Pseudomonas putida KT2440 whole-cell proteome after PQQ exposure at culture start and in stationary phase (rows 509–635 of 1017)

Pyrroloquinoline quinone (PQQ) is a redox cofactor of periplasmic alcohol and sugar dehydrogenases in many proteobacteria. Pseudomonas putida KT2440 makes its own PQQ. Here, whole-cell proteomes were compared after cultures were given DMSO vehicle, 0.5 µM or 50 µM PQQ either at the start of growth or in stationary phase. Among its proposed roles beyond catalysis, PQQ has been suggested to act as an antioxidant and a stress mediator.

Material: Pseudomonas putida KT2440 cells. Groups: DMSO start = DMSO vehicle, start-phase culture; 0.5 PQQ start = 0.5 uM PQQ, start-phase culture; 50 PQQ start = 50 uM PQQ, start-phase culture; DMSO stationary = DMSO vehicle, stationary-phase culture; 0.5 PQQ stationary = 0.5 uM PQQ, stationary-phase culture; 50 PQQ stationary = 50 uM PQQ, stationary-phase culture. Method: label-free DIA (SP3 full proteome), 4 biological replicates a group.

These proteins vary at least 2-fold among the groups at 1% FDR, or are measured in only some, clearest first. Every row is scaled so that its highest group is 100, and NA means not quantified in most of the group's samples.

modA – Molybdate-binding periplasmic protein; DMSO start = 68, 0.5 PQQ start = 38, 50 PQQ start = 29, DMSO stationary = 100, 0.5 PQQ stationary = 79, 50 PQQ stationary = 72
PP_0106 – cytochrome-c oxidase; DMSO start = 29, 0.5 PQQ start = 45, 50 PQQ start = 56, DMSO stationary = 87, 0.5 PQQ stationary = 100, 50 PQQ stationary = 76
mucB – Sigma factor AlgU regulatory protein MucB; DMSO start = 83, 0.5 PQQ start = 51, 50 PQQ start = 46, DMSO stationary = 94, 0.5 PQQ stationary = 100, 50 PQQ stationary = 95
bioH – Pimeloyl-[acp] methyl ester esterase; DMSO start = 63, 0.5 PQQ start = 52, 50 PQQ start = 32, DMSO stationary = 100, 0.5 PQQ stationary = 95, 50 PQQ stationary = 94
dppA-IV – Periplasmic dipeptide transport protein; DMSO start = 94, 0.5 PQQ start = 64, 50 PQQ start = 43, DMSO stationary = 92, 0.5 PQQ stationary = 100, 50 PQQ stationary = 98
gltR-II – DNA-binding response regulator; DMSO start = 74, 0.5 PQQ start = 100, 50 PQQ start = 79, DMSO stationary = 42, 0.5 PQQ stationary = 42, 50 PQQ stationary = 46
PP_2093 – NasT; DMSO start = 83, 0.5 PQQ start = 79, 50 PQQ start = 34, DMSO stationary = 97, 0.5 PQQ stationary = 100, 50 PQQ stationary = 91
PP_1126 – Hydrolase; DMSO start = 86, 0.5 PQQ start = 73, 50 PQQ start = 45, DMSO stationary = 95, 0.5 PQQ stationary = 100, 50 PQQ stationary = 97
PP_4887 – DUF2867 domain-containing protein; DMSO start = 41, 0.5 PQQ start = 72, 50 PQQ start = 100, DMSO stationary = 47, 0.5 PQQ stationary = 43, 50 PQQ stationary = 41
PP_3289 – Acetyltransferase, GNAT family; DMSO start = 94, 0.5 PQQ start = 100, 50 PQQ start = 97, DMSO stationary = 53, 0.5 PQQ stationary = 51, 50 PQQ stationary = 50
PP_3067 – PIN like domain-containing protein; DMSO start = 74, 0.5 PQQ start = 100, 50 PQQ start = 93, DMSO stationary = 49, 0.5 PQQ stationary = 49, 50 PQQ stationary = 49
cpsG – Phosphomannomutase; DMSO start = 86, 0.5 PQQ start = 100, 50 PQQ start = 85, DMSO stationary = 48, 0.5 PQQ stationary = 50, 50 PQQ stationary = 50
paaJ – 3-oxoadipyl-CoA thiolase; DMSO start = 89, 0.5 PQQ start = 34, 50 PQQ start = 37, DMSO stationary = 77, 0.5 PQQ stationary = 81, 50 PQQ stationary = 100
yheS – Of ABC superfamily informational factor: ATP-binding components; DMSO start = 83, 0.5 PQQ start = 98, 50 PQQ start = 100, DMSO stationary = 50, 0.5 PQQ stationary = 49, 50 PQQ stationary = 49
PP_5643 – Uncharacterized protein; DMSO start = 74, 0.5 PQQ start = 88, 50 PQQ start = 100, DMSO stationary = 45, 0.5 PQQ stationary = 46, 50 PQQ stationary = 43
PP_0546 – Sigma-54 dependent transcriptional regulator; DMSO start = 78, 0.5 PQQ start = 27, 50 PQQ start = 34, DMSO stationary = 100, 0.5 PQQ stationary = 97, 50 PQQ stationary = 100
ppiA – Peptidyl-prolyl cis-trans isomerase; DMSO start = 71, 0.5 PQQ start = 42, 50 PQQ start = 37, DMSO stationary = 100, 0.5 PQQ stationary = 92, 50 PQQ stationary = 93
PP_4871 – Cytokinin riboside 5'-monophosphate phosphoribohydrolase; DMSO start = 100, 0.5 PQQ start = 80, 50 PQQ start = 28, DMSO stationary = 82, 0.5 PQQ stationary = 85, 50 PQQ stationary = 94
PP_5105 – Sulfur carrier protein ThiS; DMSO start = 100, 0.5 PQQ start = 89, 50 PQQ start = 66, DMSO stationary = 39, 0.5 PQQ stationary = 45, 50 PQQ stationary = 46
trxA – Thioredoxin; DMSO start = 80, 0.5 PQQ start = 75, 50 PQQ start = 32, DMSO stationary = 95, 0.5 PQQ stationary = 100, 50 PQQ stationary = 90
yhdZ – Amino acid ABC transporter-ATP-binding subunit; DMSO start = 78, 0.5 PQQ start = 56, 50 PQQ start = 43, DMSO stationary = 98, 0.5 PQQ stationary = 100, 50 PQQ stationary = 91
kdsB – 3-deoxy-manno-octulosonate cytidylyltransferase; DMSO start = 88, 0.5 PQQ start = 68, 50 PQQ start = 36, DMSO stationary = 100, 0.5 PQQ stationary = 92, 50 PQQ stationary = 96
PP_4981 – UPF0312 protein PP_4981; DMSO start = 89, 0.5 PQQ start = 45, 50 PQQ start = 32, DMSO stationary = 100, 0.5 PQQ stationary = 98, 50 PQQ stationary = 97
PP_0091 – Lipoprotein; DMSO start = 53, 0.5 PQQ start = 52, 50 PQQ start = 48, DMSO stationary = 100, 0.5 PQQ stationary = 97, 50 PQQ stationary = 93
PP_3611 – Uncharacterized protein; DMSO start = 64, 0.5 PQQ start = 49, 50 PQQ start = 55, DMSO stationary = 99, 0.5 PQQ stationary = 100, 50 PQQ stationary = 95
cobG – Precorrin-3B synthase; DMSO start = 40, 0.5 PQQ start = 61, 50 PQQ start = 100, DMSO stationary = 32, 0.5 PQQ stationary = 27, 50 PQQ stationary = 34
PP_3234 – Heat shock protein, HSP20 family; DMSO start = 100, 0.5 PQQ start = 52, 50 PQQ start = 72, DMSO stationary = 44, 0.5 PQQ stationary = 38, 50 PQQ stationary = 37
betA-I – Choline dehydrogenase; DMSO start = 99, 0.5 PQQ start = 44, 50 PQQ start = 43, DMSO stationary = 97, 0.5 PQQ stationary = 100, 50 PQQ stationary = 93
PP_3558 – Amino acid transporter, periplasmic amino acid-binding protein; DMSO start = 58, 0.5 PQQ start = 42, 50 PQQ start = 48, DMSO stationary = 99, 0.5 PQQ stationary = 100, 50 PQQ stationary = 100
PP_5403 – Small CPxCG-related zinc finger protein; DMSO start = 38, 0.5 PQQ start = 30, 50 PQQ start = 34, DMSO stationary = 97, 0.5 PQQ stationary = 100, 50 PQQ stationary = 86
PP_1080 – Oxidoreductase molybdopterin-binding; DMSO start = 54, 0.5 PQQ start = 42, 50 PQQ start = 44, DMSO stationary = 100, 0.5 PQQ stationary = 92, 50 PQQ stationary = 94
mnmG – tRNA uridine 5-carboxymethylaminomethyl modification enzyme MnmG; DMSO start = 78, 0.5 PQQ start = 87, 50 PQQ start = 100, DMSO stationary = 50, 0.5 PQQ stationary = 44, 50 PQQ stationary = 43
hicB – HicB protein; DMSO start = 58, 0.5 PQQ start = 35, 50 PQQ start = 47, DMSO stationary = 100, 0.5 PQQ stationary = 97, 50 PQQ stationary = 99
PP_2233 – Hydrolase, isochorismatase family; DMSO start = 79, 0.5 PQQ start = 49, 50 PQQ start = 46, DMSO stationary = 94, 0.5 PQQ stationary = 95, 50 PQQ stationary = 100
PP_1794 – DUF4214 domain-containing protein; DMSO start = 100, 0.5 PQQ start = 60, 50 PQQ start = 50, DMSO stationary = 31, 0.5 PQQ stationary = 32, 50 PQQ stationary = 34
PP_2094 – Nitrate-binding protein NasS; DMSO start = 86, 0.5 PQQ start = 50, 50 PQQ start = 41, DMSO stationary = 100, 0.5 PQQ stationary = 91, 50 PQQ stationary = 97
PP_4881 – Iron ABC transporter, periplasmic iron-binding protein; DMSO start = 96, 0.5 PQQ start = 55, 50 PQQ start = 45, DMSO stationary = 97, 0.5 PQQ stationary = 98, 50 PQQ stationary = 100
PP_1430 – Probable periplasmic serine endoprotease DegP-like; DMSO start = 100, 0.5 PQQ start = 56, 50 PQQ start = 48, DMSO stationary = 91, 0.5 PQQ stationary = 96, 50 PQQ stationary = 99
arsR1 – Arsenic resistance transcriptional regulator ArsR1; DMSO start = 73, 0.5 PQQ start = 64, 50 PQQ start = 33, DMSO stationary = 84, 0.5 PQQ stationary = 100, 50 PQQ stationary = 100
glxR – Tartronate semialdehyde reductase; DMSO start = 85, 0.5 PQQ start = 100, 50 PQQ start = 100, DMSO stationary = 54, 0.5 PQQ stationary = 50, 50 PQQ stationary = 52
PP_3555 – Transmembrane sensor; DMSO start = 61, 0.5 PQQ start = 93, 50 PQQ start = 100, DMSO stationary = 44, 0.5 PQQ stationary = 48, 50 PQQ stationary = 42
PP_2147 – Peptidoglycan-binding protein CsiV; DMSO start = 91, 0.5 PQQ start = 48, 50 PQQ start = 48, DMSO stationary = 100, 0.5 PQQ stationary = 93, 50 PQQ stationary = 93
PP_1582 – Uncharacterized protein; DMSO start = 63, 0.5 PQQ start = 97, 50 PQQ start = 100, DMSO stationary = 47, 0.5 PQQ stationary = 45, 50 PQQ stationary = 44
arsH – ArsH protein; DMSO start = 77, 0.5 PQQ start = 85, 50 PQQ start = 100, DMSO stationary = NA, 0.5 PQQ stationary = 33, 50 PQQ stationary = 30
yhdX – Amino acid ABC transporter-permease subunit; DMSO start = 65, 0.5 PQQ start = 60, 50 PQQ start = 41, DMSO stationary = 85, 0.5 PQQ stationary = 99, 50 PQQ stationary = 100
PP_3703 – AbiJ-NTD3 domain-containing protein; DMSO start = 76, 0.5 PQQ start = 81, 50 PQQ start = 100, DMSO stationary = 40, 0.5 PQQ stationary = 38, 50 PQQ stationary = 28
PP_3094 – Type VI secretion system lipoprotein TssJ; DMSO start = 71, 0.5 PQQ start = 95, 50 PQQ start = 100, DMSO stationary = 47, 0.5 PQQ stationary = 52, 50 PQQ stationary = 52
PP_2794 – Oxidoreductase, short chain dehydrogenase/reductase family; DMSO start = 100, 0.5 PQQ start = 28, 50 PQQ start = 32, DMSO stationary = 68, 0.5 PQQ stationary = 56, 50 PQQ stationary = 58
PP_2962 – Alcohol dehydrogenase, zinc-containing; DMSO start = 59, 0.5 PQQ start = 55, 50 PQQ start = 43, DMSO stationary = 94, 0.5 PQQ stationary = 94, 50 PQQ stationary = 100
PP_1585 – Antidote protein; DMSO start = 85, 0.5 PQQ start = 63, 50 PQQ start = 35, DMSO stationary = 92, 0.5 PQQ stationary = 99, 50 PQQ stationary = 100
PP_2003 – Lipoprotein; DMSO start = 95, 0.5 PQQ start = 40, 50 PQQ start = 49, DMSO stationary = 100, 0.5 PQQ stationary = 94, 50 PQQ stationary = 96
PP_1548 – Co-chaperone DjlA N-terminal domain-containing protein; DMSO start = 100, 0.5 PQQ start = 59, 50 PQQ start = 34, DMSO stationary = 54, 0.5 PQQ stationary = 60, 50 PQQ stationary = 56
PP_5685 – Uncharacterized protein; DMSO start = 91, 0.5 PQQ start = 65, 50 PQQ start = 36, DMSO stationary = 94, 0.5 PQQ stationary = 100, 50 PQQ stationary = 93
PP_1922 – DUF2726 domain-containing protein; DMSO start = 80, 0.5 PQQ start = 92, 50 PQQ start = 100, DMSO stationary = 53, 0.5 PQQ stationary = 49, 50 PQQ stationary = 47
PP_4396 – Flagellar biosynthesis protein FlgN; DMSO start = 37, 0.5 PQQ start = 31, 50 PQQ start = 58, DMSO stationary = 83, 0.5 PQQ stationary = 100, 50 PQQ stationary = 77
PP_5489 – Uncharacterized protein; DMSO start = 100, 0.5 PQQ start = 78, 50 PQQ start = 51, DMSO stationary = 38, 0.5 PQQ stationary = 43, 50 PQQ stationary = 43
PP_0913 – Imelysin-like domain-containing protein; DMSO start = 67, 0.5 PQQ start = 72, 50 PQQ start = 100, DMSO stationary = 49, 0.5 PQQ stationary = 44, 50 PQQ stationary = 42
PP_5658 – Uncharacterized protein; DMSO start = 67, 0.5 PQQ start = 78, 50 PQQ start = 100, DMSO stationary = 42, 0.5 PQQ stationary = 40, 50 PQQ stationary = 40
PP_5024 – Amino acid ABC transporter, periplasmic amino acid-binding protein; DMSO start = 82, 0.5 PQQ start = 52, 50 PQQ start = 43, DMSO stationary = 100, 0.5 PQQ stationary = 94, 50 PQQ stationary = 89
PP_4748 – Amino acid ABC transporter, periplasmic amino acid-binding protein; DMSO start = 62, 0.5 PQQ start = 36, 50 PQQ start = 43, DMSO stationary = 100, 0.5 PQQ stationary = 99, 50 PQQ stationary = 92
dnaEA – DNA polymerase III subunit alpha; DMSO start = 77, 0.5 PQQ start = 100, 50 PQQ start = 86, DMSO stationary = 50, 0.5 PQQ stationary = 49, 50 PQQ stationary = 49
PP_2687 – DUF403 domain-containing protein; DMSO start = 100, 0.5 PQQ start = 58, 50 PQQ start = 33, DMSO stationary = 94, 0.5 PQQ stationary = 95, 50 PQQ stationary = 88
PP_2032 – ATPase; DMSO start = 76, 0.5 PQQ start = 53, 50 PQQ start = 44, DMSO stationary = 94, 0.5 PQQ stationary = 98, 50 PQQ stationary = 100
kdsA1 – 2-dehydro-3-deoxyphosphooctonate aldolase 1; DMSO start = 100, 0.5 PQQ start = 66, 50 PQQ start = 44, DMSO stationary = 95, 0.5 PQQ stationary = 93, 50 PQQ stationary = 91
PP_2887 – Catalase-related peroxidase; DMSO start = 56, 0.5 PQQ start = 46, 50 PQQ start = 48, DMSO stationary = 93, 0.5 PQQ stationary = 99, 50 PQQ stationary = 100
PP_4738 – Uncharacterized protein; DMSO start = 63, 0.5 PQQ start = 51, 50 PQQ start = 21, DMSO stationary = 83, 0.5 PQQ stationary = 100, 50 PQQ stationary = 99
PP_3698 – DUF3375 domain-containing protein; DMSO start = 43, 0.5 PQQ start = NA, 50 PQQ start = 38, DMSO stationary = 100, 0.5 PQQ stationary = 99, 50 PQQ stationary = 99
PP_3692 – RecF/RecN/SMC N-terminal domain-containing protein; DMSO start = 53, 0.5 PQQ start = 74, 50 PQQ start = 100, DMSO stationary = 42, 0.5 PQQ stationary = 42, 50 PQQ stationary = 45
PP_5159 – Fe2OG dioxygenase domain-containing protein; DMSO start = 100, 0.5 PQQ start = 80, 50 PQQ start = 38, DMSO stationary = 69, 0.5 PQQ stationary = 73, 50 PQQ stationary = 70
PP_1451 – L,D-transpeptidase catalytic domain-containing protein; DMSO start = 63, 0.5 PQQ start = 87, 50 PQQ start = 100, DMSO stationary = 39, 0.5 PQQ stationary = 47, 50 PQQ stationary = 49
mnaT – L-amino acid N-acyltransferase; DMSO start = 81, 0.5 PQQ start = 46, 50 PQQ start = 46, DMSO stationary = 100, 0.5 PQQ stationary = 99, 50 PQQ stationary = 95
PP_1504 – Pilin assembly protein; DMSO start = 47, 0.5 PQQ start = 38, 50 PQQ start = 29, DMSO stationary = 100, 0.5 PQQ stationary = 91, 50 PQQ stationary = 89
imm – Colicin-E7 immunity protein; DMSO start = 51, 0.5 PQQ start = 34, 50 PQQ start = 66, DMSO stationary = 100, 0.5 PQQ stationary = 92, 50 PQQ stationary = 84
PP_4652 – Membrane protein; DMSO start = 66, 0.5 PQQ start = 100, 50 PQQ start = 66, DMSO stationary = 45, 0.5 PQQ stationary = 49, 50 PQQ stationary = 49
PP_3725 – Acyl-CoA dehydrogenase; DMSO start = 31, 0.5 PQQ start = 50, 50 PQQ start = 100, DMSO stationary = NA, 0.5 PQQ stationary = 34, 50 PQQ stationary = 18
gapA – Glyceraldehyde-3-phosphate dehydrogenase; DMSO start = 87, 0.5 PQQ start = 100, 50 PQQ start = 97, DMSO stationary = 51, 0.5 PQQ stationary = 42, 50 PQQ stationary = 43
PP_2363 – Spore coat protein U domain-containing protein; DMSO start = 47, 0.5 PQQ start = 38, 50 PQQ start = 35, DMSO stationary = 100, 0.5 PQQ stationary = 94, 50 PQQ stationary = 97
PP_4289 – Cytochrome c domain-containing protein; DMSO start = 75, 0.5 PQQ start = 44, 50 PQQ start = 51, DMSO stationary = 97, 0.5 PQQ stationary = 100, 50 PQQ stationary = 90
dadA2 – D-amino acid dehydrogenase 2; DMSO start = 100, 0.5 PQQ start = 54, 50 PQQ start = 41, DMSO stationary = 58, 0.5 PQQ stationary = 54, 50 PQQ stationary = 58
PP_5034 – Uncharacterized 21.2 kDa protein in hutC 3'region; DMSO start = 100, 0.5 PQQ start = 88, 50 PQQ start = 36, DMSO stationary = 69, 0.5 PQQ stationary = 77, 50 PQQ stationary = 73
PP_0544 – Ethanolamine transporter; DMSO start = 95, 0.5 PQQ start = 55, 50 PQQ start = 39, DMSO stationary = 86, 0.5 PQQ stationary = 92, 50 PQQ stationary = 100
PP_4520 – tRNA-uridine aminocarboxypropyltransferase; DMSO start = 51, 0.5 PQQ start = 51, 50 PQQ start = 49, DMSO stationary = 100, 0.5 PQQ stationary = 99, 50 PQQ stationary = 94
PP_0052 – Beta-lactamase domain protein, putative hydrolase; DMSO start = 86, 0.5 PQQ start = 63, 50 PQQ start = 44, DMSO stationary = 95, 0.5 PQQ stationary = 100, 50 PQQ stationary = 98
PP_1078 – ABC transporter, ATP-binding protein; DMSO start = 100, 0.5 PQQ start = 89, 50 PQQ start = 98, DMSO stationary = 51, 0.5 PQQ stationary = 47, 50 PQQ stationary = 48
ligD – DNA ligase (ATP); DMSO start = 51, 0.5 PQQ start = 100, 50 PQQ start = 78, DMSO stationary = 38, 0.5 PQQ stationary = 53, 50 PQQ stationary = 63
nudL – NUDIX hydrolase with low 3-phosphohydroxypyruvate phosphatase activity; DMSO start = 100, 0.5 PQQ start = 68, 50 PQQ start = 44, DMSO stationary = 92, 0.5 PQQ stationary = 91, 50 PQQ stationary = 87
gbcB – Glycine-betaine dioxygenase subunit; DMSO start = 75, 0.5 PQQ start = 49, 50 PQQ start = 39, DMSO stationary = 94, 0.5 PQQ stationary = 99, 50 PQQ stationary = 100
PP_0718 – Sulfate transporter; DMSO start = 53, 0.5 PQQ start = 39, 50 PQQ start = 59, DMSO stationary = 100, 0.5 PQQ stationary = 97, 50 PQQ stationary = 85
hupA – DNA-binding protein HU-alpha; DMSO start = 60, 0.5 PQQ start = 52, 50 PQQ start = 43, DMSO stationary = 95, 0.5 PQQ stationary = 100, 50 PQQ stationary = 100
PP_0181 – TIGR02647 family protein; DMSO start = 89, 0.5 PQQ start = 49, 50 PQQ start = 43, DMSO stationary = 100, 0.5 PQQ stationary = 96, 50 PQQ stationary = 91
PP_4218 – Lipase/esterase family protein; DMSO start = 100, 0.5 PQQ start = 74, 50 PQQ start = 84, DMSO stationary = 41, 0.5 PQQ stationary = 40, 50 PQQ stationary = 39
PP_3593 – Amino acid ABC transporter, periplasmic binding protein; DMSO start = 70, 0.5 PQQ start = 39, 50 PQQ start = 54, DMSO stationary = 95, 0.5 PQQ stationary = 93, 50 PQQ stationary = 100
rbsK – Ribokinase; DMSO start = 89, 0.5 PQQ start = 60, 50 PQQ start = 40, DMSO stationary = 94, 0.5 PQQ stationary = 100, 50 PQQ stationary = 99
PP_1839 – DUF1902 domain-containing protein; DMSO start = 91, 0.5 PQQ start = 39, 50 PQQ start = 34, DMSO stationary = 61, 0.5 PQQ stationary = 88, 50 PQQ stationary = 100
pydP – PydP transporter, NCS1 nucleoside transporter family; DMSO start = 47, 0.5 PQQ start = 58, 50 PQQ start = 40, DMSO stationary = 82, 0.5 PQQ stationary = 100, 50 PQQ stationary = 88
PP_0241 – Transporter; DMSO start = 86, 0.5 PQQ start = 84, 50 PQQ start = 35, DMSO stationary = 100, 0.5 PQQ stationary = 83, 50 PQQ stationary = 97
PP_1122 – OmpA family protein; DMSO start = 53, 0.5 PQQ start = 46, 50 PQQ start = 54, DMSO stationary = 97, 0.5 PQQ stationary = 100, 50 PQQ stationary = 93
PP_3491 – Enoly-coenzyme A hydratase/isomerase family protein; DMSO start = 97, 0.5 PQQ start = 48, 50 PQQ start = 74, DMSO stationary = 99, 0.5 PQQ stationary = 100, 50 PQQ stationary = 94
uppS – Ditrans,polycis-undecaprenyl-diphosphate synthase ((2E,6E)-farnesyl-diphosphate specific); DMSO start = 68, 0.5 PQQ start = 81, 50 PQQ start = 100, DMSO stationary = 47, 0.5 PQQ stationary = 45, 50 PQQ stationary = 47
PP_0573 – ShlB/FhaC/HecB family hemolysin secretion/activation protein; DMSO start = 59, 0.5 PQQ start = 51, 50 PQQ start = 49, DMSO stationary = 100, 0.5 PQQ stationary = 100, 50 PQQ stationary = 94
lptA – Lipopolysaccharide export system protein LptA; DMSO start = 88, 0.5 PQQ start = 59, 50 PQQ start = 40, DMSO stationary = 100, 0.5 PQQ stationary = 98, 50 PQQ stationary = 100
PP_4689 – Heme/hemin ABC transporter, periplasmic heme/hemin-binding protein; DMSO start = 69, 0.5 PQQ start = 48, 50 PQQ start = 36, DMSO stationary = 87, 0.5 PQQ stationary = 100, 50 PQQ stationary = 91
PP_3397 – Tandem-95 repeat protein; DMSO start = 43, 0.5 PQQ start = NA, 50 PQQ start = NA, DMSO stationary = 100, 0.5 PQQ stationary = 99, 50 PQQ stationary = 91
PP_4911 – ABC-type transport auxiliary lipoprotein component domain-containing protein; DMSO start = 100, 0.5 PQQ start = 94, 50 PQQ start = 87, DMSO stationary = 44, 0.5 PQQ stationary = 49, 50 PQQ stationary = 50
fdhD – Sulfur carrier protein FdhD; DMSO start = 64, 0.5 PQQ start = 55, 50 PQQ start = 33, DMSO stationary = 90, 0.5 PQQ stationary = 97, 50 PQQ stationary = 100
PP_2124 – Glycosyl transferase; DMSO start = 100, 0.5 PQQ start = 48, 50 PQQ start = 37, DMSO stationary = 74, 0.5 PQQ stationary = 83, 50 PQQ stationary = 83
PP_0303 – Dehydrocarnitine cleavage enzyme; DMSO start = 65, 0.5 PQQ start = 49, 50 PQQ start = 46, DMSO stationary = 100, 0.5 PQQ stationary = 93, 50 PQQ stationary = 92
copA-II – Copper resistance protein A; DMSO start = 99, 0.5 PQQ start = 83, 50 PQQ start = 44, DMSO stationary = 99, 0.5 PQQ stationary = 100, 50 PQQ stationary = 97
speC – Ornithine decarboxylase; DMSO start = 100, 0.5 PQQ start = 72, 50 PQQ start = 50, DMSO stationary = 71, 0.5 PQQ stationary = 71, 50 PQQ stationary = 70
folK – 2-amino-4-hydroxy-6-hydroxymethyldihydropteridine pyrophosphokinase; DMSO start = 59, 0.5 PQQ start = 71, 50 PQQ start = 100, DMSO stationary = 41, 0.5 PQQ stationary = 42, 50 PQQ stationary = 41
PP_3237 – Universal stress protein family; DMSO start = 100, 0.5 PQQ start = 59, 50 PQQ start = 49, DMSO stationary = 60, 0.5 PQQ stationary = 55, 50 PQQ stationary = 57
rpe – Ribulose-phosphate 3-epimerase; DMSO start = 74, 0.5 PQQ start = 50, 50 PQQ start = 37, DMSO stationary = 84, 0.5 PQQ stationary = 100, 50 PQQ stationary = 81
PP_2711 – Oxidoreductase, short-chain dehydrogenase/reductase family; DMSO start = 100, 0.5 PQQ start = 55, 50 PQQ start = 34, DMSO stationary = 50, 0.5 PQQ stationary = 63, 50 PQQ stationary = 81
PP_2195 – Putrescine-binding periplasmic protein; DMSO start = 63, 0.5 PQQ start = 50, 50 PQQ start = 49, DMSO stationary = 95, 0.5 PQQ stationary = 97, 50 PQQ stationary = 100
PP_3774 – Alginate lyase 2 domain-containing protein; DMSO start = 100, 0.5 PQQ start = 64, 50 PQQ start = 42, DMSO stationary = 91, 0.5 PQQ stationary = 85, 50 PQQ stationary = 88
ilvA-I – L-threonine dehydratase; DMSO start = 85, 0.5 PQQ start = 97, 50 PQQ start = 100, DMSO stationary = 37, 0.5 PQQ stationary = 42, 50 PQQ stationary = 36
PP_4406 – Uncharacterized protein; DMSO start = 32, 0.5 PQQ start = 31, 50 PQQ start = NA, DMSO stationary = 100, 0.5 PQQ stationary = 98, 50 PQQ stationary = 95
mcpQ – Methyl-accepting chemotaxis protein McpQ; DMSO start = 47, 0.5 PQQ start = 50, 50 PQQ start = 60, DMSO stationary = 88, 0.5 PQQ stationary = 100, 50 PQQ stationary = 92
PP_4172 – ABC transporter substrate-binding protein; DMSO start = 93, 0.5 PQQ start = 69, 50 PQQ start = 37, DMSO stationary = 82, 0.5 PQQ stationary = 100, 50 PQQ stationary = 94
PP_2662 – Porin domain-containing protein; DMSO start = 100, 0.5 PQQ start = 91, 50 PQQ start = 83, DMSO stationary = 47, 0.5 PQQ stationary = 50, 50 PQQ stationary = 49
hisA – 1-(5-phosphoribosyl)-5-[(5-phosphoribosylamino)methylideneamino] imidazole-4-carboxamide isomerase; DMSO start = 100, 0.5 PQQ start = 63, 50 PQQ start = 38, DMSO stationary = 100, 0.5 PQQ stationary = 96, 50 PQQ stationary = 97
pcaP – Porin-encoding protein; DMSO start = 44, 0.5 PQQ start = 46, 50 PQQ start = 39, DMSO stationary = 89, 0.5 PQQ stationary = 100, 50 PQQ stationary = 100
PP_2669 – Outer membrane protein; DMSO start = 34, 0.5 PQQ start = 49, 50 PQQ start = 53, DMSO stationary = 100, 0.5 PQQ stationary = 53, 50 PQQ stationary = 36
msrB – Peptide methionine sulfoxide reductase MsrB; DMSO start = 8, 0.5 PQQ start = 15, 50 PQQ start = 12, DMSO stationary = 100, 0.5 PQQ stationary = 8, 50 PQQ stationary = 9
PP_4978 – Uncharacterized protein; DMSO start = 100, 0.5 PQQ start = 94, 50 PQQ start = 80, DMSO stationary = 49, 0.5 PQQ stationary = 45, 50 PQQ stationary = 50
PP_0993 – DUF2282 domain-containing protein; DMSO start = 63, 0.5 PQQ start = 51, 50 PQQ start = 30, DMSO stationary = 100, 0.5 PQQ stationary = 86, 50 PQQ stationary = 74
fnrB – Transcriptional regulator with 4Fe-4S cluster, Crp/Fnr family; DMSO start = 83, 0.5 PQQ start = 100, 50 PQQ start = 65, DMSO stationary = 35, 0.5 PQQ stationary = 36, 50 PQQ stationary = 37